Title: Plasma lipids in COVID-19 patients before, during and after diagnosis (positive-ion LC-MS, late eluting)

Plasma from people with confirmed COVID-19 was grouped by collection time: before diagnosis, within 28 days of it, or more than 28 days after it. Lipids were measured by untargeted positive-ion LC-MS/MS. Acute infection and inflammation are known to lower circulating lipoproteins and the phospholipids they carry.

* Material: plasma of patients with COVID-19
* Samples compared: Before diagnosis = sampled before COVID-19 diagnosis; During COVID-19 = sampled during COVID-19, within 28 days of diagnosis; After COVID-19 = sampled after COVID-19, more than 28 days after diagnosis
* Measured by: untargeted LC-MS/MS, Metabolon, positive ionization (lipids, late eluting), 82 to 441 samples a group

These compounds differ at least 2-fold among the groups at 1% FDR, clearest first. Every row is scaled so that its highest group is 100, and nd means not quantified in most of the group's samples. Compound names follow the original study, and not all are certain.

* PC 18:2/20:4 (tentative) | Before diagnosis = 65, During COVID-19 = 34, After COVID-19 = 100
* PC 14:0/20:4 (tentative) | Before diagnosis = 57, During COVID-19 = 32, After COVID-19 = 100
* PC 18:2/18:2 | Before diagnosis = 69, During COVID-19 = 41, After COVID-19 = 100
* LPC 18:2 | Before diagnosis = 70, During COVID-19 = 42, After COVID-19 = 100
* LPC 24:0 | Before diagnosis = 72, During COVID-19 = 42, After COVID-19 = 100
* LPC 18:3 (tentative) | Before diagnosis = 71, During COVID-19 = 40, After COVID-19 = 100
* PC P-16:0/18:2 (tentative) | Before diagnosis = 64, During COVID-19 = 41, After COVID-19 = 100
* Arachidonoyl ethanolamide | Before diagnosis = 55, During COVID-19 = 100, After COVID-19 = 46
* Dihomo-linolenoylcholine | Before diagnosis = 81, During COVID-19 = 35, After COVID-19 = 100
* PC 18:2/18:3 (tentative) | Before diagnosis = 77, During COVID-19 = 42, After COVID-19 = 100
* Linoleoylcholine (tentative) | Before diagnosis = 85, During COVID-19 = 41, After COVID-19 = 100
* PC 16:1/18:3 (tentative) | Before diagnosis = 68, During COVID-19 = 39, After COVID-19 = 100
* Oleoylcholine | Before diagnosis = 80, During COVID-19 = 41, After COVID-19 = 100
* Docosahexaenoylcholine | Before diagnosis = 76, During COVID-19 = 42, After COVID-19 = 100
* PE 18:0/22:6 (tentative) | Before diagnosis = 67, During COVID-19 = 100, After COVID-19 = 47

Phosphatidylcholines and lysophosphatidylcholines carrying linoleate or other polyunsaturated chains, together with several acylcholines, are lowest during active disease and highest after it. This fits lipid depletion in acute illness followed by a rebound. The groups are mostly different individuals.